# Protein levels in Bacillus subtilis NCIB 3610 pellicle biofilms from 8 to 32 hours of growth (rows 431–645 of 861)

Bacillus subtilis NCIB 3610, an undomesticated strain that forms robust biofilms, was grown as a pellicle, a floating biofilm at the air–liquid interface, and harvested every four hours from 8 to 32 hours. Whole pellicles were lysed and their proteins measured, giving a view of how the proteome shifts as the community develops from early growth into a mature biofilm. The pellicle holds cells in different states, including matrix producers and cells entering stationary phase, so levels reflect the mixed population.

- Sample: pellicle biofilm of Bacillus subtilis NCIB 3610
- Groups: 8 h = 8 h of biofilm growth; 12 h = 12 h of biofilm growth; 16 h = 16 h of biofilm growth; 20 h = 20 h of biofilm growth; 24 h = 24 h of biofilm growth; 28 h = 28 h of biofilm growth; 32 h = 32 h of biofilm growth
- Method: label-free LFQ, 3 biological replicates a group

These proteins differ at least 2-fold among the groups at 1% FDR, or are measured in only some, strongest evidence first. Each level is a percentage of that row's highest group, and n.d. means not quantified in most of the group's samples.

| gene | accession | name | 8 h | 12 h | 16 h | 20 h | 24 h | 28 h | 32 h |
| --- | --- | --- | --- | --- | --- | --- | --- | --- | --- |
| yraK | O07937 | Uncharacterized hydrolase YraK | n.d. | 36 | 71 | 87 | 100 | 64 | 77 |
| fadN | O32178 | Probable 3-hydroxyacyl-CoA dehydrogenase | 17 | 22 | 31 | 36 | 46 | 53 | 100 |
| hslO | P37565 | 33 kDa chaperonin | 100 | 90 | 59 | 35 | 36 | 34 | 42 |
| ribE | P16440 | Riboflavin synthase | 32 | 27 | 35 | 78 | 87 | 100 | 57 |
| holB | P37540 | DNA polymerase III subunit delta' | 100 | 64 | 53 | 12 | 31 | 44 | 37 |
| ctc | P14194 | General stress protein Ctc | 100 | 14 | 19 | 29 | 36 | 30 | 36 |
| fadE | O32176 | Probable acyl-CoA dehydrogenase | 20 | 24 | 35 | 44 | 50 | 56 | 100 |
| ydeJ | P96667 | Uncharacterized lipoprotein YdeJ | 34 | 64 | 100 | 90 | 95 | 91 | 100 |
| mcsA | P37569 | Protein-arginine kinase activator protein | 100 | 56 | 28 | 28 | 25 | 37 | 30 |
| ribD | P17618 | Riboflavin biosynthesis protein RibD | 33 | 29 | 36 | 73 | 83 | 100 | 72 |
| yrkD | P54431 | Uncharacterized protein YrkD | 71 | 25 | 32 | 54 | 57 | 100 | 81 |
| melA | O34645 | Alpha-galactosidase | 34 | 24 | 44 | 59 | 73 | 61 | 100 |
| pncA | O32091 | Uncharacterized isochorismatase family protein PncA | 45 | 45 | 72 | 95 | 90 | 100 | 93 |
| fhuC | P49938 | Iron(3+)-hydroxamate import ATP-binding protein FhuC | 21 | 65 | 89 | 93 | 100 | 61 | 78 |
| rnmV | P37547 | Ribonuclease M5 | 100 | 86 | 49 | 30 | 21 | n.d. | 22 |
| purC | P12046 | Phosphoribosylaminoimidazole-succinocarboxamide synthase | 70 | 69 | 100 | 92 | 56 | 44 | 24 |
| RBAM_031990 | A7Z953 | Nucleotide-binding protein RBAM_031990 | 34 | 43 | 66 | 79 | 88 | 96 | 100 |
| ohrA | O34762 | Organic hydroperoxide resistance protein OhrA | 58 | 100 | 76 | 56 | 44 | 35 | 33 |
| tagV | P96499 | Polyisoprenyl-teichoic acid--peptidoglycan teichoic acid transferase TagV | 100 | 60 | 51 | 46 | 49 | 41 | 32 |
| ykuO | O34879 | Uncharacterized protein YkuO | 16 | 73 | 100 | 53 | 50 | 21 | n.d. |
| slrR | P71049 | HTH-type transcriptional regulator SlrR | 25 | 100 | 69 | 39 | 28 | 43 | 13 |
| murD | Q03522 | UDP-N-acetylmuramoylalanine--D-glutamate ligase | 100 | 78 | 51 | 44 | 41 | 43 | 43 |
| purT | P39771 | Formate-dependent phosphoribosylglycinamide formyltransferase | 100 | 79 | 38 | 30 | 27 | 33 | 31 |
| proH | P0CI77 | Pyrroline-5-carboxylate reductase 1 | 23 | 14 | n.d. | n.d. | 13 | 34 | 100 |
| iolA | P42412 | Malonate-semialdehyde dehydrogenase | 100 | 73 | 51 | 42 | 47 | 50 | 48 |
| ytmB | O34365 | Uncharacterized protein YtmB | 30 | 36 | 62 | 88 | 86 | 87 | 100 |
| pksI | P40802 | Bacillaene synthase decarboxylase PksI | 34 | 100 | 86 | 63 | 58 | 38 | 43 |
| cheR | P31105 | Chemotaxis protein methyltransferase | 100 | 92 | 70 | 54 | 47 | 38 | 43 |
| yrpB | O05413 | Probable nitronate monooxygenase | 44 | 71 | 82 | 83 | 81 | 90 | 100 |
| yhaZ | O07541 | Uncharacterized protein YhaZ | 26 | 51 | 70 | 81 | 81 | 100 | 96 |
| padC | O07006 | Phenolic acid decarboxylase PadC | 35 | 44 | 61 | 95 | 100 | 74 | 98 |
| satA | P37506 | Streptothricin acetyltransferase A | 25 | 38 | 53 | 95 | 100 | 88 | 92 |
| proI | P54552 | Pyrroline-5-carboxylate reductase 2 | 92 | 100 | 66 | 45 | 44 | 45 | 34 |
| yvbK | O32248 | Uncharacterized N-acetyltransferase YvbK | 40 | 69 | 91 | 85 | 98 | 100 | 97 |
| yobK | O34596 | Immunity protein YobK | 37 | 48 | 74 | 90 | 81 | 90 | 100 |
| gntZ | P12013 | 6-phosphogluconate dehydrogenase, NAD(+)-dependent, decarboxylating | 100 | 88 | 59 | 48 | 42 | 46 | 42 |
| nfrA1 | P39605 | FMN reductase (NADPH) | 35 | 42 | 70 | 86 | 93 | 90 | 100 |
| tcyP | P54596 | L-cystine uptake protein TcyP | 100 | 80 | 73 | 52 | 43 | 40 | 37 |
| cspB | P32081 | Cold shock protein CspB | 100 | 44 | 29 | 41 | 48 | 51 | 36 |
| ytkL | Q795U4 | UPF0173 metal-dependent hydrolase YtkL | 46 | 38 | 60 | 77 | 74 | 86 | 100 |
| kdgK | P50845 | 2-dehydro-3-deoxygluconokinase | 36 | 39 | 60 | 86 | 100 | 92 | 91 |
| yjcG | O31629 | Putative phosphoesterase YjcG | 35 | 31 | 43 | 69 | 83 | 73 | 100 |
| yokL | O31995 | SPbeta prophage-derived uncharacterized N-acetyltransferase YokL | 35 | 53 | 80 | 100 | 88 | 79 | 78 |
| yqeH | P54453 | Uncharacterized protein YqeH | 100 | 95 | 68 | 48 | 36 | 37 | 42 |
| ytcD | O34533 | Uncharacterized HTH-type transcriptional regulator YtcD | 100 | 82 | 82 | 60 | 37 | 38 | 29 |
| ygaD | P71082 | Putative multidrug export ATP-binding/permease protein YgaD | 100 | 64 | 41 | 25 | 16 | 45 | 33 |
| cotA | P07788 | Laccase | 15 | 26 | 68 | 66 | 59 | 34 | 100 |
| yhgE | P32399 | Uncharacterized protein YhgE | 100 | 55 | 34 | 36 | 43 | 45 | 45 |
| yfhP | O31583 | Uncharacterized protein YfhP | 100 | 56 | 21 | 15 | 28 | 63 | 73 |
| pksF | P40804 | Polyketide biosynthesis malonyl-ACP decarboxylase PksF | 34 | 100 | 82 | 65 | 60 | 53 | 45 |
| ytkA | P40768 | Uncharacterized protein YtkA | 68 | 33 | 49 | 63 | 67 | 97 | 100 |
| iolE | P42416 | Inosose dehydratase | 100 | 53 | 17 | n.d. | n.d. | n.d. | n.d. |
| rsbW | P17904 | Serine-protein kinase RsbW | 100 | 52 | 45 | 37 | 31 | 36 | 40 |
| bslB | P39632 | Probable biofilm-surface layer protein B | 25 | 15 | 32 | 53 | 100 | 50 | 92 |
| pksG | P40830 | Polyketide biosynthesis 3-hydroxy-3-methylglutaryl-ACP synthase PksG | 34 | 100 | 84 | 73 | 66 | 45 | 44 |
| ycgE | O31472 | Uncharacterized HTH-type transcriptional regulator YcgE | 100 | 80 | 22 | 29 | 28 | 25 | 25 |
| msrA | P54154 | Peptide methionine sulfoxide reductase MsrA | 29 | 28 | 66 | 83 | 100 | 89 | 87 |
| ypuI | P35156 | Uncharacterized protein YpuI | 100 | 100 | 53 | 45 | 38 | 23 | 22 |
| ydhJ | O05502 | Uncharacterized protein YdhJ | 44 | 44 | 70 | 79 | 84 | 88 | 100 |
| yqeI | P54454 | Probable RNA-binding protein YqeI | 100 | 34 | 28 | 27 | 40 | 35 | 39 |
| dynA | P54159 | Dynamin-like protein A | 89 | 100 | 81 | 62 | 50 | 51 | 35 |
| drm | P46353 | Phosphopentomutase | 37 | 43 | 65 | 86 | 90 | 100 | 95 |
| mpr | P39790 | Extracellular metalloprotease | n.d. | n.d. | 36 | 49 | 100 | 64 | 88 |
| ytxG | P40779 | UPF0478 protein YtxG | 100 | 46 | 26 | 24 | 28 | 60 | 42 |
| yfmJ | O34812 | Putative NADP-dependent oxidoreductase YfmJ | 39 | 41 | 64 | 81 | 90 | 96 | 100 |
| ylbA | O34743 | Uncharacterized protein YlbA | 41 | 54 | 78 | 91 | 94 | 100 | 85 |
| ytaP | O34973 | Putative hydrolase YtaP | 16 | 70 | 76 | 72 | 46 | 72 | 100 |
| sunI | O64032 | Sublancin immunity protein sunI | 100 | 72 | 63 | 49 | 41 | 41 | 33 |
| pckA | P54418 | Phosphoenolpyruvate carboxykinase (ATP) | 45 | 32 | 25 | 30 | 35 | 91 | 100 |
| ybgG | O31463 | Homocysteine S-methyltransferase YbgG | 86 | 100 | 73 | 44 | 39 | 34 | 33 |
| tagF | P13485 | Teichoic acid poly(glycerol phosphate) polymerase | 100 | 85 | 56 | 49 | 47 | 47 | 49 |
| nrdI | P50618 | Protein NrdI | 100 | 59 | 34 | 35 | 48 | 16 | 38 |
| tgl | P40746 | Protein-glutamine gamma-glutamyltransferase | 22 | 35 | 66 | 100 | 85 | 59 | 60 |
| ydfF | P96683 | Uncharacterized HTH-type transcriptional regulator YdfF | 87 | 100 | 51 | 36 | 26 | 29 | 21 |
| yerA | O34909 | Putative adenine deaminase YerA | 83 | 51 | 44 | 37 | 52 | 94 | 100 |
| pabA | P28819 | Aminodeoxychorismate/anthranilate synthase component 2 | 100 | 74 | 55 | 49 | 44 | 39 | 38 |
| scmL | P54951 | S-(2-succino)cysteine N-acetyltransferase | 100 | 81 | 64 | 52 | 44 | 41 | 31 |
| rnpA | P25814 | Ribonuclease P protein component | 100 | 59 | 57 | 30 | 27 | 35 | 28 |
| yfhB | O31570 | Uncharacterized isomerase YfhB | 40 | 65 | 93 | 96 | 96 | 100 | 94 |
| gabD | P94428 | Succinate-semialdehyde dehydrogenase [NADP(+)] | 37 | 38 | 54 | 74 | 85 | 89 | 100 |
| yxkD | P94357 | UPF0750 membrane protein YxkD | 100 | 59 | 35 | 32 | 27 | 30 | n.d. |
| thiE | P39594 | Thiamine-phosphate synthase | 34 | 39 | 59 | 76 | 92 | 100 | 96 |
| flgK | P39810 | Flagellar hook-associated protein 1 | 100 | 33 | 28 | 24 | 23 | 20 | 17 |
| ugtP | P54166 | Processive diacylglycerol beta-glucosyltransferase | 100 | 75 | 44 | 27 | 23 | 29 | 20 |
| iolB | P42413 | 5-deoxy-glucuronate isomerase | 100 | 53 | 31 | 31 | 34 | 46 | 47 |
| yxaI | P42108 | Uncharacterized protein YxaI | 100 | 73 | 58 | 32 | 36 | 36 | 34 |
| cheB | Q05522 | Protein-glutamate methylesterase/protein-glutamine glutaminase | 100 | 29 | 31 | 24 | 21 | 19 | 20 |
| gpsB | P0CI74 | Cell cycle protein GpsB | 52 | 27 | 63 | 100 | 87 | 84 | 95 |
| ytxD | P39063 | Uncharacterized protein YtxD | 89 | 20 | 17 | n.d. | 45 | 100 | 63 |
| murG | P37585 | UDP-N-acetylglucosamine--N-acetylmuramyl-(pentapeptide) pyrophosphoryl-undecaprenol N-acetylglucosamine transferase | 100 | 80 | 52 | 46 | 42 | 50 | 51 |
| ymaE | O31787 | Uncharacterized protein YmaE | 65 | 100 | 86 | 43 | 36 | 23 | 29 |
| yknU | O31707 | Uncharacterized ABC transporter ATP-binding protein YknU | 25 | 76 | 82 | 60 | 50 | 100 | 70 |
| yfhC | O31571 | Putative NAD(P)H nitroreductase YfhC | 31 | 62 | 84 | 99 | 100 | 68 | 72 |
| ykhA | P49851 | Uncharacterized acyl-CoA thioester hydrolase YkhA | 100 | 61 | 42 | 39 | 47 | 34 | 39 |
| ytnM | O34430 | Probable membrane transporter protein YtnM | 100 | 100 | 64 | 53 | 42 | 64 | 30 |
| leuD | P94568 | 3-isopropylmalate dehydratase small subunit | 98 | 100 | 64 | 33 | 29 | 29 | 30 |
| ganA | O07012 | Beta-galactosidase GanA | 84 | 100 | 49 | 20 | 38 | 17 | 67 |
| trpA | P07601 | Tryptophan synthase alpha chain | 100 | 88 | 55 | 45 | 37 | 56 | 44 |
| yutK | O32115 | Uncharacterized transporter YutK | 100 | 57 | 34 | 27 | 37 | 41 | 45 |
| rsmH | Q07876 | Ribosomal RNA small subunit methyltransferase H | 100 | 79 | 61 | 50 | 47 | 49 | 50 |
| ytkP | O34476 | Probable cysteine synthase | 35 | 50 | 72 | 85 | 100 | 70 | 78 |
| menG | P31113 | Demethylmenaquinone methyltransferase | 99 | 100 | 56 | 39 | 31 | 59 | 43 |
| acyP | O35031 | Acylphosphatase | 39 | 21 | 34 | 59 | 90 | 100 | 75 |
| skfG | O31429 | Uncharacterized protein SkfG | 20 | 36 | 43 | 46 | 52 | 96 | 100 |
| alsT | Q45068 | Amino-acid carrier protein AlsT | 100 | 94 | 47 | 37 | 37 | 44 | 39 |
| yraA | O06006 | Putative cysteine protease YraA | 39 | 47 | 51 | 67 | 79 | 89 | 100 |
| yyzM | C0H3V8 | Uncharacterized protein YyzM | 100 | 35 | n.d. | 22 | 26 | 50 | 37 |
| misCB | P54544 | Membrane protein insertase MisCB | 45 | 55 | 100 | 72 | 59 | 50 | 35 |
| ybcI | O34380 | Uncharacterized protein YbcI | 93 | 51 | 74 | 37 | 23 | 100 | 49 |
| nfrA2 | P94424 | FMN reductase [NAD(P)H] | 41 | 100 | 61 | 50 | 48 | 42 | 36 |
| murAA | P70965 | UDP-N-acetylglucosamine 1-carboxyvinyltransferase 1 | 100 | 85 | 45 | 36 | 29 | 32 | 30 |
| ykwC | O34948 | Uncharacterized oxidoreductase YkwC | 39 | 58 | 79 | 91 | 100 | 86 | 79 |
| yobJ | O34774 | Uncharacterized protein YobJ | 33 | 41 | 69 | 100 | 77 | 86 | 74 |
| ctaC | P24011 | Cytochrome c oxidase subunit 2 | 29 | 36 | 32 | 43 | 45 | 100 | 82 |
| yhfT | O07619 | Uncharacterized acyl--CoA ligase YhfT | 76 | 100 | 82 | 68 | 62 | 59 | 36 |
| cysI | O32213 | Sulfite reductase [NADPH] hemoprotein beta-component | 97 | 100 | 45 | 37 | 30 | 36 | 35 |
| ctaA | P12946 | Heme A synthase | 38 | 34 | 26 | 30 | 38 | 76 | 100 |
| yuaI | O32075 | Uncharacterized N-acetyltransferase YuaI | 26 | 40 | 75 | 79 | 90 | 82 | 100 |
| yxkI | P94362 | Putative membrane metalloprotease YxkI | 100 | 77 | 65 | 43 | 40 | 47 | 29 |
| argJ | Q9ZJ14 | Arginine biosynthesis bifunctional protein ArgJ | 100 | 75 | 53 | 45 | 42 | 51 | 54 |
| yugI | P80870 | General stress protein 13 | 86 | 100 | 59 | 37 | 33 | 34 | 26 |
| rpoE | P12464 | DNA-directed RNA polymerase subunit delta | 100 | 76 | 61 | 34 | 41 | 41 | 43 |
| glcK | P54495 | Glucokinase | 85 | 100 | 80 | 39 | 37 | 34 | 32 |
| yppE | P50833 | Uncharacterized protein YppE | 43 | 29 | 53 | 73 | 88 | 88 | 100 |
| yczJ | O31484 | Uncharacterized protein YczJ | 39 | 30 | 54 | 72 | 77 | 100 | 69 |
| yfiV | O31564 | Uncharacterized HTH-type transcriptional regulator YfiV | 100 | 74 | 46 | 42 | 35 | 23 | 23 |
| ycsI | P42966 | Putative hydro-lyase YcsI | 30 | 93 | 100 | 64 | 52 | 23 | 29 |
| tagH | P42954 | Teichoic acids export ATP-binding protein TagH | 100 | 76 | 56 | 46 | 41 | 45 | 47 |
| fadR | P94548 | Fatty acid metabolism regulator protein | 100 | 64 | 55 | 36 | 39 | 44 | 30 |
| yjiC | O34539 | NDP-glycosyltransferase YjiC | 40 | 100 | 99 | 87 | 93 | 71 | 81 |
| yusU | O32187 | Uncharacterized protein YusU | 25 | 23 | 49 | 78 | 100 | 78 | 56 |
| ggaB | P46918 | Minor teichoic acid biosynthesis protein GgaB | 85 | 100 | 73 | 48 | 43 | 44 | 33 |
| rbfA | P32731 | Ribosome-binding factor A | 100 | 34 | 31 | 36 | 35 | 46 | 34 |
| yjoA | O34334 | Uncharacterized protein YjoA | 100 | 87 | 65 | 49 | 41 | 43 | 45 |
| cccA | P24469 | Cytochrome c-550 | 35 | 48 | 30 | 41 | 57 | 93 | 100 |
| bshB2 | O31857 | Probable N-acetyl-alpha-D-glucosaminyl L-malate deacetylase 2 | 46 | 61 | 79 | 99 | 100 | 73 | 86 |
| yhdJ | O07579 | Uncharacterized N-acetyltransferase YhdJ | 26 | 37 | 62 | 97 | 100 | 92 | 100 |
| yheB | O07543 | UPF0754 membrane protein YheB | 100 | 82 | 50 | 48 | 50 | 43 | 43 |
| rsbX | P17906 | Phosphoserine phosphatase RsbX | 100 | 59 | 50 | 48 | 50 | 44 | 38 |
| ccpB | P37517 | Catabolite control protein B | 39 | 63 | 98 | 98 | 98 | 86 | 100 |
| prmA | P54460 | Ribosomal protein L11 methyltransferase | 100 | 90 | 66 | 42 | 38 | 49 | 48 |
| darA | P37538 | Cyclic di-AMP receptor A | 42 | 36 | 60 | 95 | 100 | 74 | 75 |
| yvcJ | O06973 | Nucleotide-binding protein YvcJ | 48 | 54 | 75 | 87 | 87 | 97 | 100 |
| spoVS | P45693 | Stage V sporulation protein S | 27 | 48 | 59 | 81 | 80 | 100 | 96 |
| bioI | P53554 | Biotin biosynthesis cytochrome P450 | 56 | 100 | 65 | 51 | 38 | 33 | 32 |
| leuC | P80858 | 3-isopropylmalate dehydratase large subunit | 100 | 94 | 58 | 37 | 33 | 32 | 33 |
| tcyC | P39456 | L-cystine import ATP-binding protein TcyC | 100 | 77 | 58 | 48 | 43 | 44 | 41 |
| ynbB | P94479 | Uncharacterized protein YnbB | 100 | 88 | 58 | 42 | 38 | 43 | 39 |
| lytT | P94514 | Sensory transduction protein LytT | 100 | 98 | 57 | 66 | 55 | 48 | 30 |
| yqjE | P54542 | Uncharacterized protein YqjE | 46 | 48 | 68 | 79 | 92 | 85 | 100 |
| sinR | P06533 | HTH-type transcriptional regulator SinR | 54 | 33 | 64 | 87 | 100 | 99 | 98 |
| bshA | P42982 | N-acetyl-alpha-D-glucosaminyl L-malate synthase | 100 | 95 | 70 | 55 | 55 | 46 | 46 |
| aroA | P39912 | Protein AroA(G) | 63 | 100 | 64 | 55 | 38 | 36 | 32 |
| infA | A7Z0R1 | Translation initiation factor IF-1 | 100 | 52 | 28 | 56 | 51 | 90 | 67 |
| sigB | P06574 | RNA polymerase sigma-B factor | 100 | 47 | 40 | 39 | 39 | 38 | 37 |
| nupC | P39141 | Nucleoside permease NupC | 100 | 57 | 50 | n.d. | 26 | 34 | n.d. |
| ywjB | P45862 | Uncharacterized protein YwjB | 27 | 45 | 56 | 61 | 100 | 36 | 70 |
| fliY | P24073 | Flagellar motor switch phosphatase FliY | 100 | 39 | 39 | 26 | 31 | 25 | 25 |
| lytS | P94513 | Sensor protein LytS | 73 | 100 | 41 | 36 | 26 | 55 | 34 |
| fabHA | O34746 | Beta-ketoacyl-[acyl-carrier-protein] synthase III 1 | 100 | 100 | 60 | 55 | 47 | 51 | 44 |
| cspD | P51777 | Cold shock protein CspD | 74 | 27 | 34 | 61 | 100 | 65 | 74 |
| ytpA | O34705 | Phospholipase YtpA | 44 | 34 | 75 | 86 | 100 | 66 | 74 |
| yoyE | C0H432 | Uncharacterized protein YoyE | 100 | 20 | n.d. | n.d. | n.d. | n.d. | n.d. |
| spo0M | P71088 | Sporulation-control protein spo0M | 37 | 49 | 80 | 88 | 73 | 100 | 100 |
| yokB | O32005 | SPbeta prophage-derived uncharacterized lipoprotein YokB | 38 | 74 | 95 | 97 | 100 | 80 | 75 |
| nrdE | P50620 | Ribonucleoside-diphosphate reductase subunit alpha | 100 | 99 | 71 | 59 | 47 | 44 | 45 |
| ahpC | P80239 | Alkyl hydroperoxide reductase C | 39 | 45 | 47 | 76 | 89 | 100 | 79 |
| ybfF | O31446 | Uncharacterized protein YbfF | 100 | 95 | 61 | 51 | 49 | 60 | 42 |
| argG | O34347 | Argininosuccinate synthase | 100 | 92 | 57 | 43 | 34 | 52 | 38 |
| yoqW | O64131 | Abasic site processing protein YoqW | 36 | 50 | 83 | 100 | 94 | 61 | 87 |
| yxeO | P54954 | Probable amino-acid import ATP-binding protein YxeO | 100 | 88 | 69 | 56 | 52 | 42 | 37 |
| tagG | P42953 | Teichoic acid translocation permease protein TagG | 100 | 72 | 33 | 38 | 32 | 40 | 43 |
| yfjP | O31544 | Putative DNA-3-methyladenine glycosylase YfjP | 40 | 46 | 70 | 87 | 100 | 82 | 93 |
| birA | P0CI75 | Bifunctional ligase/repressor BirA | 100 | 90 | 72 | 57 | 55 | 51 | 44 |
| yopA | O31937 | SPbeta prophage-derived uncharacterized protein YopA | 37 | 56 | 64 | 62 | 58 | 86 | 100 |
| yxeM | P54952 | Probable amino-acid-binding protein YxeM | 100 | 92 | 82 | 66 | 60 | 56 | 39 |
| yvaG | O32229 | Uncharacterized oxidoreductase YvaG | 44 | 60 | 78 | 95 | 100 | 93 | 86 |
| yhaQ | C0SPB4 | Uncharacterized ABC transporter ATP-binding protein YhaQ | 37 | 76 | 77 | 76 | 70 | 100 | 93 |
| ythP | O34977 | Uncharacterized ABC transporter ATP-binding protein YthP | 38 | 49 | 83 | 100 | 98 | 90 | 86 |
| hemE | P32395 | Uroporphyrinogen decarboxylase | 65 | 42 | 41 | 45 | 53 | 87 | 100 |
| yaaT | P37541 | Stage 0 sporulation protein YaaT | 100 | 87 | 40 | 31 | 34 | 35 | 46 |
| bfmBAB | P37941 | 2-oxoisovalerate dehydrogenase subunit beta | 51 | 56 | 48 | 60 | 67 | 92 | 100 |
| ydjO | O34759 | Uncharacterized protein YdjO | 100 | 47 | 31 | 39 | 44 | 78 | 78 |
| aroB | P31102 | 3-dehydroquinate synthase | 60 | 100 | 92 | 77 | 65 | 61 | 48 |
| speH | A7Z7I7 | S-adenosylmethionine decarboxylase proenzyme | 100 | 88 | 51 | 56 | 41 | 29 | 28 |
| trpD | P03947 | Anthranilate phosphoribosyltransferase | 91 | 100 | 52 | 48 | 36 | 54 | 35 |
| yhxA | P33189 | Uncharacterized aminotransferase YhxA | 46 | 61 | 89 | 100 | 100 | 79 | 79 |
| ribBA | P17620 | Riboflavin biosynthesis protein RibBA | 39 | 34 | 31 | 72 | 80 | 100 | 78 |
| ysoA | P94569 | TPR repeat-containing protein YsoA | 100 | 96 | 76 | 62 | 56 | 57 | 43 |
| rocA | P39634 | 1-pyrroline-5-carboxylate dehydrogenase | 52 | 32 | 22 | 26 | 32 | 66 | 100 |
| nth | P39788 | Endonuclease III | 100 | 89 | 44 | 45 | 37 | 37 | 33 |
| yfmL | O34750 | Probable ATP-dependent RNA helicase YfmL | 100 | 79 | 68 | 55 | 50 | 62 | 48 |
| yddM | P96650 | Uncharacterized protein YddM | 93 | 100 | 70 | 52 | 47 | 64 | 44 |
| ackA | P37877 | Acetate kinase | 100 | 66 | 55 | 53 | 49 | 53 | 46 |
| cheY | P24072 | Chemotaxis protein CheY | 100 | 25 | 36 | 50 | 56 | 53 | 59 |
| recQ | O34748 | ATP-dependent DNA helicase RecQ | 72 | 100 | 68 | 32 | 32 | 44 | 42 |
| scmK | P54950 | N-acetyl-S-(2-succino)cysteine monooxygenase | 100 | 84 | 73 | 62 | 54 | 42 | 43 |
| yobM | O34377 | Uncharacterized protein YobM | 38 | 67 | 84 | 91 | 92 | 84 | 100 |
| hisC | P17731 | Histidinol-phosphate aminotransferase | 85 | 100 | 88 | 72 | 69 | 57 | 46 |
| ytwF | O32072 | Putative sulfurtransferase YtwF | 65 | 39 | 69 | 79 | 97 | 100 | 94 |
| ohrR | O34777 | Organic hydroperoxide resistance transcriptional regulator | 56 | 38 | 51 | 76 | 100 | 74 | 91 |
| bfmBAA | P37940 | 2-oxoisovalerate dehydrogenase subunit alpha | 51 | 55 | 47 | 62 | 68 | 80 | 100 |
| yrpG | O05408 | Uncharacterized oxidoreductase YrpG | 41 | 100 | 79 | 55 | 58 | 40 | 47 |
| rsmE | P54461 | Ribosomal RNA small subunit methyltransferase E | 100 | 82 | 61 | 51 | 46 | 45 | 45 |
| rpmG3 | Q65HC5 | Large ribosomal subunit protein bL33C | 100 | 51 | 25 | 50 | 33 | 56 | 56 |
| nap | P96688 | Uncharacterized carboxylesterase nap | 36 | 31 | 41 | 61 | 74 | 100 | 74 |
| yjpA | O34446 | Uncharacterized protein YjpA | 26 | 57 | 66 | 67 | 60 | 85 | 100 |
| trpC | P03964 | Indole-3-glycerol phosphate synthase | 100 | 67 | 44 | 52 | 47 | 53 | 51 |
| ruvB | O32055 | Holliday junction branch migration complex subunit RuvB | 45 | 52 | 69 | 82 | 95 | 88 | 100 |
| yfiY | O31567 | Probable siderophore-binding lipoprotein YfiY | 34 | 60 | 87 | 100 | 96 | 68 | 61 |
| engB | P38424 | Probable GTP-binding protein EngB | 100 | 89 | 68 | 54 | 52 | 56 | 48 |
| ydeE | P96662 | Uncharacterized HTH-type transcriptional regulator YdeE | 43 | 52 | 71 | 85 | 85 | 97 | 100 |
| vpr | P29141 | Minor extracellular protease Vpr | 29 | 75 | 51 | 54 | 62 | 93 | 100 |
| sdhB | P08066 | Succinate dehydrogenase iron-sulfur subunit | 100 | 63 | 28 | 30 | 27 | 43 | 46 |
| yitI | O06744 | Uncharacterized N-acetyltransferase YitI | 45 | 41 | 58 | 80 | 100 | 88 | 79 |